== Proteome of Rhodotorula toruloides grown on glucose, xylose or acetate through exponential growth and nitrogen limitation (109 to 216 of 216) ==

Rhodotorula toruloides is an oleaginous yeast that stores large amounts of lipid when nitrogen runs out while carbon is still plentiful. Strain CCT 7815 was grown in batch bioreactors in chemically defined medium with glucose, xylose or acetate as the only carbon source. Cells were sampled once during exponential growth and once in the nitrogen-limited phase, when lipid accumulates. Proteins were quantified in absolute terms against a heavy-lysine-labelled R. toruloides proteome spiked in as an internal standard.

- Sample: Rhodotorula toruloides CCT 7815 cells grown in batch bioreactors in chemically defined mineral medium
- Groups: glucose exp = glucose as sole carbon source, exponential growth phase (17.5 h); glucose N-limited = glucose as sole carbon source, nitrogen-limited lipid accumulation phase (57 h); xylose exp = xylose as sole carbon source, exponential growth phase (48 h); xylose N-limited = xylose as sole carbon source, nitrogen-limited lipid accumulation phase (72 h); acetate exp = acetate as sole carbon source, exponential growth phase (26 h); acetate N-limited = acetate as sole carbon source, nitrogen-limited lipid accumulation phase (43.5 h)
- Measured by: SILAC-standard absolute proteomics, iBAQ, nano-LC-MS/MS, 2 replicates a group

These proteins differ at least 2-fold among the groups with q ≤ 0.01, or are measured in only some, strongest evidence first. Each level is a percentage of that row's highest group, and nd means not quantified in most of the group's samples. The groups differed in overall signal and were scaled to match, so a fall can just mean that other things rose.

gene name	protein name	glucose exp	glucose N-limited	xylose exp	xylose N-limited	acetate exp	acetate N-limited
RHTO_06833	Cytochrome P450, family 3, subfamily A	8	10	22	6	100	46
RHTO_00641	Aldo/keto reductase	5	18	100	70	12	15
RHTO_04196	Methylenetetrahydrofolate reductase	100	7	9	8	30	13
RHTO_04781	ThiJ/PfpI domain protein	9	100	22	54	48	49
RHTO_03696	Small subunit ribosomal protein S16	22	8	100	6	99	86
RHTO_04759	C2 domain protein	6	100	12	93	73	76
RHTO_08140	Mitochondrial carrier protein	8	38	31	52	72	100
RHTO_07803	Heat shock protein/chaperonin	52	77	8	17	100	88
RHTO_05136	Thiosulfate/3-mercaptopyruvate sulfurtransferase	100	35	5	58	20	36
RHTO_04421	SERF family protein	72	100	5	51	35	27
RHTO_02361	Arylesterase / paraoxonase	7	66	66	27	100	53
RHTO_07970	Mtf2-like C-terminal domain-containing protein	5	22	nd	nd	100	62
RHTO_01064	Carnitine O-acetyltransferase	24	9	22	13	100	67
RHTO_01480	Uncharacterized protein	61	71	29	100	6	42
RHTO_01388	Calcium calmodulin-dependent protein kinase	11	90	62	100	6	25
RHTO_05003	Small nuclear ribonucleoprotein Sm D2	26	78	100	86	7	29
RHTO_02581	Histone H1/H5	22	100	19	52	9	23
RHTO_05094	Zinc-binding oxidoreductase CipB	8	19	44	100	11	9
RHTO_03075	Aryl-alcohol dehydrogenase	6	15	100	49	21	18
RHTO_07747	Alternative oxidase	76	37	11	12	90	100
RHTO_03406	D-lactaldehyde dehydrogenase	11	10	100	56	29	24
RHTO_06422	YT521-B-like splicing factor	26	64	23	100	7	13
RHTO_06445	Ribonucleoside-diphosphate reductase	100	6	35	20	75	36
RHTO_03982	Proteophosphoglycan ppg4	9	87	23	100	62	57
RHTO_03763	Thioredoxin	15	100	15	61	26	14
RHTO_05228	SCP2 sterol-binding domain containing protein	7	100	37	24	100	72
RHTO_05174	Tricalbin	7	56	32	100	25	78
RHTO_04588	Mitochondrial import inner membrane translocase subunit TIM44	100	16	9	16	61	84
RHTO_08080	Prohibitin-1	8	46	8	26	100	84
RHTO_04212	NmrA family transcriptional regulator	27	58	71	100	14	16
RHTO_06981	50S ribosomal protein l19	100	15	73	13	88	56
RHTO_05000	Histone-like transcription factor (CBF/NF-Y)	29	93	24	100	10	21
RHTO_07860	2-oxoglutarate dehydrogenase E1 component (Succinyl-transferring)	19	26	19	13	100	96
RHTO_07244	Mitochondrial small subunit ribosomal protein S28	96	21	48	10	100	91
RHTO_03600	Mitochondrial metallochaperone Sco1	11	41	18	15	100	81
RHTO_04513	Mitochondrial carrier protein	37	25	26	11	100	75
RHTO_00592	Uncharacterized protein	16	42	19	46	100	90
MEF1	Elongation factor G, mitochondrial	56	26	24	13	100	65
RHTO_04589	Peptide-methionine (R)-S-oxide reductase	15	100	10	45	63	26
RHTO_06703	Mitochondrial carrier protein, GTP/GDP transporter	69	63	38	15	98	100
RHTO_00769	HAD-superfamily hydrolase, subfamily IIB	54	100	12	67	61	62
RHTO_02551	Glutaredoxin 3	52	77	11	73	100	87
RHTO_00539	Aconitate hydratase, mitochondrial	15	32	14	12	100	66
MET3	Sulfate adenylyltransferase	100	16	42	22	36	24
RHTO_00242	Ribosomal protein L9 family protein	100	13	33	11	84	58
RHTO_05162	Elongation factor Tu	67	48	18	14	100	69
RHTO_04315	Isocitrate dehydrogenase (NADP+), mitochondrial	20	27	15	12	100	74
RHTO_07378	Multifunctional fusion protein	41	100	31	33	15	66
RHTO_02004	Acetyl-CoA carboxylase	28	92	18	100	29	53
RHTO_05714	Succinate dehydrogenase [ubiquinone] flavoprotein subunit, mitochondrial	22	23	27	18	87	100
RHTO_02453	Mitochondrial import receptor subunit TOM40	100	18	42	14	92	84
RHTO_01560	Fumarate reductase flavoprotein subunit	16	52	100	43	41	28
RHTO_07202	Inosine triphosphate pyrophosphatase	24	25	100	66	15	25
RHTO_00294	Nonsense-mediated mRNA decay protein (Nmd5)	85	72	12	100	66	20
RHTO_05208	Cytochrome c	21	84	14	25	70	100
RHTO_04775	Heat shock protein/chaperonin	19	66	35	49	98	100
RHTO_04795	Protein CWC15	100	88	13	61	80	52
RHTO_02032	Fatty acid synthase subunit beta, fungi type	25	71	32	100	18	40
RHTO_06926	PH domain containing protein	15	53	37	100	45	35
RHTO_02113	Sulfite reductase (NADPH) hemoprotein beta-component	100	18	40	22	55	41
RHTO_05796	Molecular chaperone DnaK	92	39	44	19	100	80
RHTO_00183	Proteophosphoglycan ppg4	28	100	55	89	16	23
RHTO_07773	Protein of phosphoglycerate mutase 1 family	77	100	18	47	48	46
RHTO_02848	3-ketoacyl-CoA thiolase (POT1)	22	20	35	16	100	82
PIM1	Lon protease homolog, mitochondrial	93	42	18	32	100	85
RHTO_01610	Pyruvate kinase	67	100	64	97	19	46
RHTO_02599	Ubiquitin-like protein 5	46	100	17	69	21	39
RHTO_03444	Gluconate 5-dehydrogenase	16	67	45	100	74	83
RHTO_02384	Glutaredoxin	49	69	19	100	25	31
RHTO_07691	5-methyltetrahydropteroyltriglutamate-homocysteine S-methyltransferase	100	31	41	22	56	28
RHTO_05318	Homoaconitase, mitochondrial	68	34	17	44	98	100
RHTO_05541	Autophagic serine protease Alp2	34	56	82	100	16	63
RHTO_03397	Proteophosphoglycan ppg4	18	100	29	78	37	52
RHTO_02458	Carbohydrate-Binding Module Family 48 protein	95	72	20	100	41	57
RHTO_04994	Glycoside Hydrolase Family 13 protein	21	100	39	82	25	40
RHTO_00216	H/ACA ribonucleoprotein complex subunit 3	36	100	30	95	18	25
RHTO_04363	Malate dehydrogenase	54	31	40	24	97	100
RHTO_07040	3-isopropylmalate dehydratase	100	28	25	18	74	38
RHTO_01289	Isocitrate dehydrogenase	29	32	22	21	87	100
RHTO_01027	Aspartate aminotransferase	81	46	38	25	100	100
RHTO_00125	Small subunit ribosomal protein S17	100	18	82	22	95	72
RHTO_05621	Small nuclear ribonucleoprotein Sm D1	53	100	22	90	19	30
RHTO_00314	S-phase kinase-associated protein 1	18	100	56	34	31	46
RHTO_07025	Trp repressor binding protein	23	100	95	72	32	48
RHTO_02139	Fatty acid synthase subunit alpha, fungi type	24	73	36	100	22	54
RHTO_04185	Histone H3	80	100	36	62	22	35
RHTO_00857	Histone H2B	63	98	65	100	24	29
RHTO_03896	Mitochondrial processing peptidase beta subunit	24	33	69	21	55	100
RHTO_05746	Fumarate hydratase, class II	57	23	30	23	92	100
RHTO_04740	40S ribosomal protein s18	100	63	49	25	84	50
RHTO_06913	Electron-transferring-flavoprotein dehydrogenase	23	30	32	21	67	100
RHTO_03109	2-isopropylmalate synthase	86	28	65	28	99	100
RHTO_06193	Peroxidase	21	52	35	34	80	100
RHTO_01338	Profilin	53	89	22	100	47	37
RHTO_05368	40S ribosomal protein S26	100	26	68	22	41	24
RHTO_00838	Hydroxyacylglutathione hydrolase	24	75	100	94	38	38
RHTO_00300	Peroxisomal 3-ketoacyl-CoA thiolase	24	52	34	41	100	87
RHTO_07843	Elongation factor EF-1 beta subunit	65	100	41	67	61	25
RHTO_03965	60S ribosomal protein l7	100	40	96	25	69	47
RHTO_02697	Elongation factor 3	100	25	86	55	60	37
RHTO_02909	Voltage-gated potassium channel beta-2 subunit	25	35	89	100	34	31
RHTO_02232	60S acidic ribosomal protein P0	83	32	100	31	58	39
RHTO_07683	40S ribosomal protein s2	100	37	79	29	53	33
RHTO_05617	60S ribosomal protein l11	100	84	87	41	75	31
RHTO_00906	NADH dehydrogenase [ubiquinone] flavoprotein 1, mitochondrial	51	30	100	45	67	96
RHTO_06249	40S ribosomal protein s17	96	100	69	60	82	33
RHTO_01873	60S ribosomal protein l5	100	45	98	34	71	50
RHTO_06955	Transaldolase	50	100	95	85	41	51